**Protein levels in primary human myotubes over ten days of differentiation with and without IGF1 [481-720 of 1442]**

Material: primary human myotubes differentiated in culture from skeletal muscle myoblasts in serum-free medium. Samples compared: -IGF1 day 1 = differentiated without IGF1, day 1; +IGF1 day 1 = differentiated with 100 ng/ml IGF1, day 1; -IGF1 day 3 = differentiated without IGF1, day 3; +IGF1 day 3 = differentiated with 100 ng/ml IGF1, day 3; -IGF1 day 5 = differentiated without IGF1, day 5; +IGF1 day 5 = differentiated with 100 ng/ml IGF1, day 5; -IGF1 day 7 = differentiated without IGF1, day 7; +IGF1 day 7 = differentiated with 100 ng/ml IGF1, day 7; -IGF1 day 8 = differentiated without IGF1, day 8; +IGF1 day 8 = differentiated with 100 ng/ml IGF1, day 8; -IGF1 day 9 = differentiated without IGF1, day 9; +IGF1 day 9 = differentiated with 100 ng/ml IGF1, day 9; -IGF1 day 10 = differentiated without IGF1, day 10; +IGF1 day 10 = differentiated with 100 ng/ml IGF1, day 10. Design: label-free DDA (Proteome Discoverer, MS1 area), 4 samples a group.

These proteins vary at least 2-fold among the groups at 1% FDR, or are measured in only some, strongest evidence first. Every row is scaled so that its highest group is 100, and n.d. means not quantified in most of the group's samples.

gene_name,protein_name,-IGF1 day 1,+IGF1 day 1,-IGF1 day 3,+IGF1 day 3,-IGF1 day 5,+IGF1 day 5,-IGF1 day 7,+IGF1 day 7,-IGF1 day 8,+IGF1 day 8,-IGF1 day 9,+IGF1 day 9,-IGF1 day 10,+IGF1 day 10
RBBP5,Retinoblastoma-binding protein 5,100,59,84,42,61,34,72,40,87,46,85,44,99,45
ACAD8,"Isobutyryl-CoA dehydrogenase, mitochondrial",30,28,60,71,77,82,58,90,71,78,77,90,82,100
RHOC,Rho-related GTP-binding protein RhoC,100,93,77,57,56,43,44,40,44,40,48,39,54,46
CAVIN4,Caveolae-associated protein 4,44,40,43,58,60,79,77,100,78,98,69,95,63,91
DEK,Protein DEK,93,82,89,70,83,49,77,44,94,42,84,43,100,46
ANXA2,Annexin A2,100,91,86,68,68,50,60,48,56,45,60,46,64,52
H1-0,Histone H1.0,42,45,52,54,71,63,84,64,100,69,84,71,92,74
NASP,Nuclear autoantigenic sperm protein,100,95,93,68,69,52,54,47,52,43,54,44,51,42
LDHA,L-lactate dehydrogenase A chain,100,93,88,69,67,56,61,53,59,50,58,48,62,51
COQ5,"2-methoxy-6-polyprenyl-1,4-benzoquinol methylase, mitochondrial",38,31,44,45,55,64,51,82,56,99,52,94,52,100
NRP1,Neuropilin-1,98,88,100,68,78,42,55,43,55,44,48,39,49,44
MTMR6,"Phosphatidylinositol-3,5-bisphosphate 3-phosphatase MTMR6",39,38,46,55,67,63,83,73,100,79,92,82,81,77
RND3,Rho-related GTP-binding protein RhoE,82,64,100,44,48,34,45,20,55,27,90,27,93,49
BAZ1B,Tyrosine-protein kinase BAZ1B,97,97,100,81,80,49,65,27,54,30,65,39,67,34
CAVIN3,Caveolae-associated protein 3,100,80,80,38,40,27,37,29,42,30,42,27,48,34
HMGB1,High mobility group protein B1,100,87,95,65,78,51,69,44,65,34,62,39,64,32
CCDC88A,Girdin,44,42,43,51,52,79,61,93,64,100,54,97,51,88
FMNL3,Formin-like protein 3,34,43,62,57,66,83,83,100,72,95,63,90,62,81
HSPB6,Heat shock protein beta-6,22,22,23,22,18,37,24,63,23,97,23,100,21,80
MANBA,Beta-mannosidase,46,32,54,31,53,62,43,77,52,88,55,98,71,100
RDX,Radixin,100,100,69,70,55,58,39,47,40,49,39,47,40,49
GNAI1,Guanine nucleotide-binding protein G(i) subunit alpha-1,76,59,79,50,79,36,74,39,80,34,93,43,100,55
GPR107,Protein GPR107,30,38,28,40,36,82,67,93,72,98,80,100,56,93
LDLR,Low-density lipoprotein receptor,40,45,46,82,68,85,81,81,85,79,94,76,100,79
CPQ,Carboxypeptidase Q,50,36,83,36,71,49,61,56,67,62,82,77,100,97
CD99L2,CD99 antigen-like protein 2,100,93,81,83,64,48,55,22,46,14,69,22,50,38
ATP2B1,Plasma membrane calcium-transporting ATPase 1,100,97,90,82,81,60,72,55,71,52,64,49,66,47
COL2A1,Collagen alpha-1(II) chain,47,22,55,71,59,70,41,57,52,72,71,78,100,97
DPYSL3,Dihydropyrimidinase-related protein 3,67,60,64,37,61,32,47,29,64,43,66,43,100,65
PSME4,Proteasome activator complex subunit 4,39,42,43,67,68,88,88,92,100,92,77,87,80,86
FN3K,Fructosamine-3-kinase,41,35,53,17,61,52,62,74,62,83,73,100,67,96
MYPN,Myopalladin,29,33,44,68,74,88,95,94,71,77,60,100,35,59
GRB2,Growth factor receptor-bound protein 2,31,34,33,44,42,72,73,82,68,100,59,91,49,81
HSPA2,Heat shock-related 70 kDa protein 2,96,100,82,75,68,55,60,50,60,44,66,44,62,40
SH2D4A,SH2 domain-containing protein 4A,100,90,57,45,51,38,47,32,54,35,54,34,62,33
NISCH,Nischarin,27,67,79,73,86,96,100,91,69,98,99,92,85,97
FHL2,Four and a half LIM domains protein 2,100,91,80,59,63,44,54,35,52,34,59,40,69,48
PTRH2,"Peptidyl-tRNA hydrolase 2, mitochondrial",42,48,44,66,63,84,69,100,77,96,70,95,72,95
ABCB10,"ATP-binding cassette sub-family B member 10, mitochondrial",100,89,90,59,64,37,51,36,47,32,60,42,82,50
SRBD1,S1 RNA-binding domain-containing protein 1,79,78,100,69,72,46,61,34,55,33,62,29,51,29
CAVIN1,Caveolae-associated protein 1,100,80,84,54,60,45,69,44,84,47,71,45,84,48
YY1,Transcriptional repressor protein YY1,100,94,89,74,79,45,55,38,45,38,48,35,59,41
DST,Dystonin,45,45,54,66,73,73,92,79,100,87,84,84,84,81
SLC44A2,Choline transporter-like protein 2,96,74,100,50,75,38,69,37,62,39,80,43,86,54
PCDHGC3,Protocadherin gamma-C3,97,100,94,63,57,49,58,45,44,28,51,36,55,42
YWHAQ,14-3-3 protein theta,100,99,89,82,75,62,58,54,58,49,54,49,58,50
SPTBN2,"Spectrin beta chain, non-erythrocytic 2",46,38,46,41,52,39,62,42,80,47,83,50,100,48
CLMP,CXADR-like membrane protein,50,36,26,26,27,58,38,82,41,100,35,88,35,76
LXN,Latexin,88,61,100,45,58,42,40,24,53,27,37,23,52,32
ADSS2,Adenylosuccinate synthetase isozyme 2,97,100,82,74,65,49,49,38,44,33,50,36,57,42
MARCKS,Myristoylated alanine-rich C-kinase substrate,84,100,57,64,44,46,40,43,43,46,48,46,54,52
PLS3,Plastin-3,100,92,89,65,72,46,62,44,63,47,69,52,81,60
KRT18,"Keratin, type I cytoskeletal 18",100,75,97,52,77,40,56,30,79,32,84,33,95,36
APMAP,Adipocyte plasma membrane-associated protein,100,89,90,69,72,52,58,51,57,47,59,49,67,50
RP2,Protein XRP2,95,91,100,76,92,56,74,47,67,40,74,45,71,46
GATD3B,"Glutamine amidotransferase-like class 1 domain-containing protein 3B, mitochondrial",48,45,62,57,69,79,85,90,82,99,84,100,71,94
CDV3,Protein CDV3 homolog,24,31,31,45,39,75,63,74,63,100,60,93,51,72
PLOD1,"Procollagen-lysine,2-oxoglutarate 5-dioxygenase 1",100,87,70,62,51,57,44,60,41,60,47,66,56,72
ACOT7,Cytosolic acyl coenzyme A thioester hydrolase,100,98,76,88,67,81,61,78,52,71,47,64,47,63
CHMP1B,Charged multivesicular body protein 1b,100,89,91,80,75,57,69,49,67,46,68,50,74,52
GGA1,ADP-ribosylation factor-binding protein GGA1,40,50,35,48,55,70,74,100,72,94,77,96,75,95
ZFYVE1,Zinc finger FYVE domain-containing protein 1,100,17,5,74,69,50,5,19,80,6,81,61,95,4
DNAJB6,DnaJ homolog subfamily B member 6,22,21,19,64,63,89,89,100,100,81,84,92,59,81
PTPRS,Receptor-type tyrosine-protein phosphatase S,100,91,78,70,80,53,56,51,16,41,50,34,67,26
APAF1,Apoptotic protease-activating factor 1,6,11,25,53,93,68,79,68,100,70,97,65,39,76
MCCC1,"Methylcrotonoyl-CoA carboxylase subunit alpha, mitochondrial",36,39,47,75,70,85,77,100,73,85,67,83,55,75
TPM1,Tropomyosin alpha-1 chain,49,48,34,50,53,85,85,92,100,92,76,84,77,79
UBAP2,Ubiquitin-associated protein 2,27,33,25,42,30,89,43,83,40,100,28,91,20,90
UBR4,E3 ubiquitin-protein ligase UBR4,51,48,49,59,67,82,81,93,90,100,86,95,82,94
ANKRD44,Serine/threonine-protein phosphatase 6 regulatory ankyrin repeat subunit B,17,28,20,53,38,66,45,91,46,95,49,100,46,97
ACSS2,"Acetyl-coenzyme A synthetase, cytoplasmic",36,31,44,41,52,69,57,100,52,87,62,98,83,95
GPX1,Glutathione peroxidase 1,94,93,100,64,70,53,58,41,65,48,58,45,60,48
TGFBI,Transforming growth factor-beta-induced protein ig-h3,100,99,56,49,27,45,23,41,38,40,17,42,22,36
ADAR,Double-stranded RNA-specific adenosine deaminase,90,100,86,76,70,41,56,47,43,43,55,30,59,50
SSRP1,FACT complex subunit SSRP1,100,95,98,87,87,69,73,59,70,52,69,49,66,51
HIBADH,"3-hydroxyisobutyrate dehydrogenase, mitochondrial",45,39,48,40,57,64,71,100,82,95,77,98,69,90
EML2,Echinoderm microtubule-associated protein-like 2,43,41,47,53,68,82,88,96,100,94,92,98,84,90
CFL2,Cofilin-2,36,42,41,52,54,88,86,100,81,95,74,93,55,76
ACO1,Cytoplasmic aconitate hydratase,47,43,55,59,62,72,70,92,75,100,73,99,78,95
TMEM120A,Transmembrane protein 120A,38,34,58,61,78,75,97,92,90,94,83,100,85,85
GALK1,Galactokinase,48,47,44,52,59,79,86,96,90,100,81,99,79,94
OGFR,Opioid growth factor receptor,100,100,87,45,91,36,38,24,60,22,60,26,75,21
IQGAP1,Ras GTPase-activating-like protein IQGAP1,97,91,100,76,83,57,68,48,66,49,67,50,73,54
SLC1A5,Neutral amino acid transporter B(0),49,31,31,32,59,50,73,42,90,61,93,63,100,58
NEXN,Nexilin,47,40,57,49,71,60,89,67,100,68,92,67,87,61
DTYMK,Thymidylate kinase,100,98,88,78,66,55,58,51,46,47,50,51,50,50
NUDT9,"ADP-ribose pyrophosphatase, mitochondrial",31,31,39,44,49,73,76,100,81,96,76,95,58,80
GGT5,Glutathione hydrolase 5 proenzyme,32,29,69,50,86,41,63,31,67,30,85,31,100,40
KIF2B,Kinesin-like protein KIF2B,100,89,79,71,67,52,54,49,55,43,58,51,61,54
GLS,"Glutaminase kidney isoform, mitochondrial",100,94,83,72,64,55,54,48,51,48,58,51,50,49
SORT1,Sortilin,31,47,37,83,80,100,93,77,93,75,79,54,72,52
ECE1,Endothelin-converting enzyme 1,100,81,75,58,57,42,37,39,24,37,42,45,50,46
APOOL,MICOS complex subunit MIC27,81,69,100,61,91,49,76,42,77,44,87,47,84,54
ACTG1,"Actin, cytoplasmic 2",100,86,96,65,76,44,56,40,58,40,68,44,73,49
ISOC2,Isochorismatase domain-containing protein 2,47,39,65,67,80,80,64,72,71,87,81,87,76,100
HTRA1,Serine protease HTRA1,40,42,82,82,89,69,71,55,92,58,87,56,100,58
GATD1,Glutamine amidotransferase-like class 1 domain-containing protein 1,41,55,49,83,77,99,87,98,93,100,83,89,74,90
SWAP70,Switch-associated protein 70,65,55,61,47,67,52,83,61,94,61,93,61,100,59
TOLLIP,Toll-interacting protein,43,45,51,53,53,74,72,87,78,97,77,100,64,97
MPRIP,Myosin phosphatase Rho-interacting protein,100,89,91,69,76,58,70,51,83,51,75,50,81,48
SLC25A10,Mitochondrial dicarboxylate carrier,100,89,98,67,73,48,65,40,59,38,55,35,60,33
STING1,Stimulator of interferon genes protein,100,85,84,57,58,48,49,45,46,42,54,41,58,42
NOC2L,Nucleolar complex protein 2 homolog,82,82,95,94,100,77,72,46,68,46,71,51,69,44
TMEM70,"Transmembrane protein 70, mitochondrial",73,75,65,71,76,69,64,70,32,100,31,88,27,90
HSD3B7,3 beta-hydroxysteroid dehydrogenase type 7,68,57,100,50,87,42,61,20,54,28,67,33,72,31
C17orf75,Protein Njmu-R1,98,100,73,89,57,35,49,40,45,25,42,26,27,16
H2AC21,Histone H2A type 2-B,81,66,100,55,85,42,64,37,67,35,61,45,72,36
EIF2A,Eukaryotic translation initiation factor 2A,46,55,44,79,69,100,82,99,80,83,82,98,66,71
WIPF1,WAS/WASL-interacting protein family member 1,100,98,96,81,94,44,69,33,53,33,76,36,94,39
NME1,Nucleoside diphosphate kinase A,48,49,49,60,54,84,71,98,71,100,72,96,66,91
NFIC,Nuclear factor 1 C-type,63,67,100,67,70,45,51,26,88,35,42,29,96,27
UGDH,UDP-glucose 6-dehydrogenase,100,87,86,64,66,48,47,45,43,40,49,47,54,50
TMTC3,Protein O-mannosyl-transferase TMTC3,100,90,85,85,58,54,37,52,24,41,42,47,37,39
SYNC,Syncoilin,40,41,37,52,50,76,74,100,71,98,69,84,51,86
IFT27,Intraflagellar transport protein 27 homolog,37,40,33,29,20,74,37,83,43,100,29,100,38,78
PTGIS,Prostacyclin synthase,99,100,99,74,80,54,70,44,68,44,76,44,79,48
DNAJC8,DnaJ homolog subfamily C member 8,100,90,95,78,82,58,69,53,63,46,66,45,64,46
SLC16A2,Monocarboxylate transporter 8,91,88,100,94,94,25,40,72,39,30,88,29,84,55
NAPRT,Nicotinate phosphoribosyltransferase,29,28,34,37,47,63,68,90,57,100,80,99,63,93
NDUFA4,Cytochrome c oxidase subunit NDUFA4,97,82,100,72,93,55,74,47,70,49,74,52,83,57
SLC25A20,Mitochondrial carnitine/acylcarnitine carrier protein,62,61,37,80,87,86,87,85,82,85,86,83,98,100
MACF1,"Microtubule-actin cross-linking factor 1, isoforms 1/2/3/4/5",45,45,52,58,68,78,87,83,100,84,86,86,91,74
CNOT9,CCR4-NOT transcription complex subunit 9,33,33,36,50,55,72,60,84,72,93,68,100,55,80
TCERG1,Transcription elongation regulator 1,100,92,73,66,60,50,55,46,55,44,52,48,62,52
DCTPP1,dCTP pyrophosphatase 1,90,94,100,66,74,31,63,30,35,26,23,26,66,34
GSK3B,Glycogen synthase kinase-3 beta,41,62,37,73,48,88,78,99,61,100,60,96,49,86
STBD1,Starch-binding domain-containing protein 1,48,53,31,79,33,81,45,65,45,100,27,76,18,93
PDS5B,Sister chromatid cohesion protein PDS5 homolog B,91,75,100,63,92,57,64,45,64,39,69,41,65,46
FMNL1,Formin-like protein 1,37,42,52,85,69,100,73,93,62,71,56,70,63,58
DDB2,DNA damage-binding protein 2,49,43,64,62,86,70,100,67,96,68,94,65,90,59
DYNLT3,Dynein light chain Tctex-type 3,40,44,46,51,52,74,60,87,69,100,57,95,68,93
NAE1,NEDD8-activating enzyme E1 regulatory subunit,76,68,90,56,81,50,82,43,70,45,100,49,76,46
RBBP4,Histone-binding protein RBBP4,36,44,47,56,65,79,91,82,100,87,90,78,81,77
TUBA1A,Tubulin alpha-1A chain,45,45,43,61,50,84,69,97,67,98,67,100,63,95
COL6A1,Collagen alpha-1(VI) chain,56,41,88,71,96,67,67,62,68,61,85,68,100,73
ARMC10,Armadillo repeat-containing protein 10,86,71,100,62,89,48,69,39,53,37,62,45,77,44
MAP1LC3B,Microtubule-associated protein 1 light chain 3 beta,49,62,45,66,59,83,74,94,83,100,80,94,75,91
PTK7,Inactive tyrosine-protein kinase 7,97,100,89,64,62,52,46,45,47,48,51,52,58,56
KPNA2,Importin subunit alpha-1,74,100,52,60,41,43,31,43,36,40,43,36,40,37
LPAR1,Lysophosphatidic acid receptor 1,60,54,100,67,88,43,64,31,64,42,78,36,87,37
MRPL47,Large ribosomal subunit protein uL29m,100,92,87,76,76,51,59,50,57,44,55,46,63,46
SMPD1,Sphingomyelin phosphodiesterase,100,83,63,84,48,62,31,58,24,48,30,56,46,54
TCEA1,Transcription elongation factor A protein 1,97,93,100,74,92,40,71,29,65,42,82,51,88,68
PRKD1,Serine/threonine-protein kinase D1,100,100,93,66,63,39,53,40,47,34,58,38,53,43
RPL29,Large ribosomal subunit protein eL29,66,76,46,76,57,99,58,100,52,85,52,89,47,81
NTM,Neurotrimin,100,91,95,57,75,49,59,44,70,43,73,48,81,55
ARFGAP1,ADP-ribosylation factor GTPase-activating protein 1,50,37,50,57,70,83,55,70,58,84,73,100,76,96
PHC2,Polyhomeotic-like protein 2,72,58,100,30,25,22,35,16,38,24,23,15,33,19
TRADD,Tumor necrosis factor receptor type 1-associated DEATH domain protein,89,89,100,84,89,69,92,53,80,44,82,52,84,52
SMARCA5,SWI/SNF-related matrix-associated actin-dependent regulator of chromatin subfamily A member 5,87,100,80,71,61,56,49,32,47,37,45,34,54,31
PKN2,Serine/threonine-protein kinase N2,100,96,98,69,76,58,75,33,51,43,62,31,82,51
MCM2,DNA replication licensing factor MCM2,98,100,75,69,57,59,53,57,50,50,47,51,54,51
RYR1,Ryanodine receptor 1,40,44,43,55,57,76,71,100,79,93,68,99,59,88
PRKAB2,5'-AMP-activated protein kinase subunit beta-2,32,28,26,38,34,79,81,91,64,92,70,99,62,100
SLC7A5,Large neutral amino acids transporter small subunit 1,100,93,64,67,59,53,54,44,60,42,61,43,62,51
RNF40,E3 ubiquitin-protein ligase BRE1B,69,66,73,40,45,20,45,21,100,12,13,19,57,21
ALDH1A3,Retinaldehyde dehydrogenase 3,100,84,97,50,67,25,53,24,43,25,40,27,54,33
FKBP5,Peptidyl-prolyl cis-trans isomerase FKBP5,100,98,99,93,64,51,81,48,82,51,76,23,64,26
DNAJC1,DnaJ homolog subfamily C member 1,100,96,67,74,56,61,27,54,22,57,50,58,49,73
POLR1G,DNA-directed RNA polymerase I subunit RPA34,40,43,46,53,64,85,100,97,84,88,91,86,63,72
PTPN14,Tyrosine-protein phosphatase non-receptor type 14,96,100,79,82,69,49,59,49,63,43,46,42,64,39
NUP85,Nuclear pore complex protein Nup85,78,70,77,51,74,43,71,45,92,50,100,44,99,49
TTC3,E3 ubiquitin-protein ligase TTC3,75,73,82,57,73,45,73,43,82,47,87,53,100,51
POSTN,Periostin,33,19,40,37,36,43,37,49,40,66,41,77,58,100
CDH2,Cadherin-2,100,67,62,42,41,37,37,34,38,47,35,48,47,52
ADARB1,Double-stranded RNA-specific editase 1,93,100,82,76,61,36,51,47,49,32,50,39,54,39
HIP1,Huntingtin-interacting protein 1,70,70,88,100,81,61,71,41,62,42,58,40,49,36
FTH1,Ferritin heavy chain,57,65,98,55,49,25,37,22,93,30,42,23,100,28
HEBP2,Heme-binding protein 2,45,47,53,48,56,66,81,86,86,94,75,94,77,100
H4C1,Histone H4,93,76,100,69,96,54,81,47,85,54,83,53,85,53
CD276,CD276 antigen,40,41,46,78,50,100,49,93,45,99,36,77,45,73
ZNF512,Zinc finger protein 512,83,82,100,71,87,54,65,39,63,40,77,36,84,40
OXSR1,Serine/threonine-protein kinase OSR1,46,44,46,51,55,65,65,98,65,100,60,98,57,90
GFM2,"Ribosome-releasing factor 2, mitochondrial",87,84,100,76,83,54,74,46,75,48,72,51,83,53
TRIM38,E3 ubiquitin-protein ligase TRIM38,49,57,62,58,47,72,51,82,38,76,56,100,16,80
VPS41,Vacuolar protein sorting-associated protein 41 homolog,47,55,100,51,44,40,38,37,68,43,32,34,83,35
STAT5B,Signal transducer and activator of transcription 5B,45,44,51,51,89,80,98,96,83,95,100,99,94,96
PCDH7,Protocadherin-7,44,47,50,70,64,88,75,100,87,100,87,98,81,90
TRAM2,Translocating chain-associated membrane protein 2,100,99,67,67,56,50,37,53,39,50,45,57,48,55
POTEF,POTE ankyrin domain family member F,13,14,30,32,43,65,73,43,60,44,66,68,100,39
RANBP3,Ran-binding protein 3,100,85,85,69,67,51,59,45,62,43,61,49,69,51
TFCP2,Alpha-globin transcription factor CP2,35,38,61,87,75,97,87,100,81,89,75,97,70,84
PLBD2,Putative phospholipase B-like 2,85,75,76,68,74,71,41,75,45,75,60,87,73,100
CDH15,Cadherin-15,43,57,50,73,62,80,91,92,98,100,81,96,72,85
TOMM34,Mitochondrial import receptor subunit TOM34,86,100,63,60,45,56,41,55,42,55,44,55,45,53
NTMT1,N-terminal Xaa-Pro-Lys N-methyltransferase 1,41,49,31,37,38,58,65,91,65,100,87,79,65,91
SLC2A1,"Solute carrier family 2, facilitated glucose transporter member 1",98,100,55,69,49,61,30,54,30,55,78,63,71,67
ERBIN,Erbin,100,96,70,62,58,47,58,53,56,49,59,50,57,54
GRSF1,G-rich sequence factor 1,32,46,40,92,77,100,95,91,86,83,81,74,56,69
BCAS1,Breast carcinoma-amplified sequence 1,51,49,51,48,57,69,82,86,99,98,100,94,93,92
ALDH1B1,"Aldehyde dehydrogenase X, mitochondrial",45,42,62,70,80,89,94,100,91,95,81,97,79,87
SLC1A4,Neutral amino acid transporter A,46,36,39,58,57,77,65,83,59,88,67,100,60,91
MT-CO2,Cytochrome c oxidase subunit 2,95,83,100,76,89,62,70,47,69,51,68,47,72,56
MMS19,MMS19 nucleotide excision repair protein homolog,31,29,23,36,50,66,27,67,30,49,72,100,28,31
OGFOD1,Prolyl 3-hydroxylase OGFOD1,31,63,18,70,59,78,34,100,60,67,63,42,41,32
APOL2,Apolipoprotein L2,54,58,53,58,54,52,32,93,27,89,62,80,70,100
ATAD1,Outer mitochondrial transmembrane helix translocase,43,41,46,55,70,77,65,89,79,90,70,100,80,86
CUL4B,Cullin-4B,100,94,89,68,77,58,69,52,74,47,77,51,90,50
INF2,Inverted formin-2,48,52,55,63,58,87,67,95,72,94,70,100,67,94
EIF3A,Eukaryotic translation initiation factor 3 subunit A,47,50,51,67,64,83,76,95,81,100,73,94,75,82
DCAF6,DDB1- and CUL4-associated factor 6,43,31,45,56,59,75,85,93,100,91,96,94,82,87
ACAD9,"Complex I assembly factor ACAD9, mitochondrial",50,37,76,38,38,17,36,18,98,31,38,27,100,32
MYO9B,Unconventional myosin-IXb,100,78,67,74,52,51,42,36,25,27,48,25,34,35
FAM177A1,Protein FAM177A1,40,27,31,62,64,84,80,83,100,91,93,94,87,93
ITGA11,Integrin alpha-11,52,40,46,41,53,49,54,55,68,67,76,76,82,100
NLRX1,NLR family member X1,33,21,62,26,11,5,12,4,75,22,12,7,100,12
MYBBP1A,Myb-binding protein 1A,86,72,96,72,100,55,79,45,76,48,84,49,81,47
MAN2A1,Alpha-mannosidase 2,65,85,72,100,62,79,55,73,46,73,52,73,50,71
TIA1,Cytotoxic granule associated RNA binding protein TIA1,91,100,71,81,58,67,51,58,47,57,49,61,39,55
H3C1,Histone H3.1,71,73,100,49,85,49,57,28,68,37,61,38,58,38
SMPD4,Sphingomyelin phosphodiesterase 4,76,52,78,34,69,18,70,17,23,12,65,24,100,12
FLOT1,Flotillin-1,81,64,76,42,45,46,83,43,100,63,80,48,90,56
PRKAG1,5'-AMP-activated protein kinase subunit gamma-1,44,54,53,64,68,82,75,96,82,96,84,100,80,99
AKAP8,A-kinase anchor protein 8,38,38,25,52,68,71,53,88,69,85,58,100,70,75
THBS1,Thrombospondin-1,48,41,38,100,75,47,32,31,42,40,42,41,57,44
PVR,Poliovirus receptor,22,21,27,54,59,58,93,81,100,73,69,79,62,52
COA3,"Cytochrome c oxidase assembly factor 3 homolog, mitochondrial",57,51,56,56,58,63,56,77,56,94,52,97,49,100
LPCAT2,Lysophosphatidylcholine acyltransferase 2,100,87,77,62,70,28,38,29,45,26,51,22,86,44
TP53I11,Tumor protein p53-inducible protein 11,49,45,50,56,63,89,79,100,87,98,76,97,77,92
SERINC1,Serine incorporator 1,46,44,48,50,67,72,72,78,100,82,100,92,99,84
SETD3,Actin-histidine N-methyltransferase,42,55,47,93,62,98,80,100,76,98,65,79,62,74
TAB2,TGF-beta-activated kinase 1 and MAP3K7-binding protein 2,39,32,69,29,26,13,27,12,100,26,27,20,71,23
GNG12,Guanine nucleotide-binding protein G(I)/G(S)/G(O) subunit gamma-12,100,85,99,73,88,53,83,46,76,48,86,48,88,58
ACTB,"Actin, cytoplasmic 1",100,84,93,62,72,42,55,40,59,38,69,45,71,50
SYNE1,Nesprin-1,47,48,63,69,81,82,79,87,81,96,83,89,87,100
GFPT2,Glutamine--fructose-6-phosphate aminotransferase [isomerizing] 2,100,95,77,64,56,56,47,53,48,52,51,57,51,55
ABCC1,Multidrug resistance-associated protein 1,100,97,90,67,77,52,58,42,68,37,71,45,86,45
PCYT2,Ethanolamine-phosphate cytidylyltransferase,50,53,51,64,56,81,68,100,69,92,73,93,74,89
CERCAM,Inactive glycosyltransferase 25 family member 3,100,83,85,54,44,76,43,85,20,61,75,80,75,90
FUCA2,Plasma alpha-L-fucosidase,77,55,100,44,78,38,60,28,64,33,64,39,73,49
IGFBP7,Insulin-like growth factor-binding protein 7,53,45,38,30,40,73,42,59,53,77,91,100,89,100
H3C15,Histone H3.2,78,68,100,56,86,48,56,29,68,42,63,38,60,39
RPL35,Large ribosomal subunit protein uL29,68,80,52,96,62,95,57,100,46,84,50,76,46,75
NOC3L,Nucleolar complex protein 3 homolog,75,82,100,80,83,56,74,44,74,33,64,40,74,36
PPOX,Protoporphyrinogen oxidase,85,65,100,45,80,37,67,31,41,35,58,36,49,37
SRPK1,SRSF protein kinase 1,84,100,58,66,44,47,39,38,34,31,37,25,31,22
ZNF326,DBIRD complex subunit ZNF326,96,81,100,69,74,45,57,34,60,33,70,39,79,36
PMVK,Phosphomevalonate kinase,40,43,44,55,56,77,64,100,71,89,73,89,63,84
SULF1,Extracellular sulfatase Sulf-1,86,100,51,68,33,44,28,42,35,40,25,47,33,29
SNAPIN,SNARE-associated protein Snapin,42,41,29,25,29,40,28,39,33,40,34,92,24,100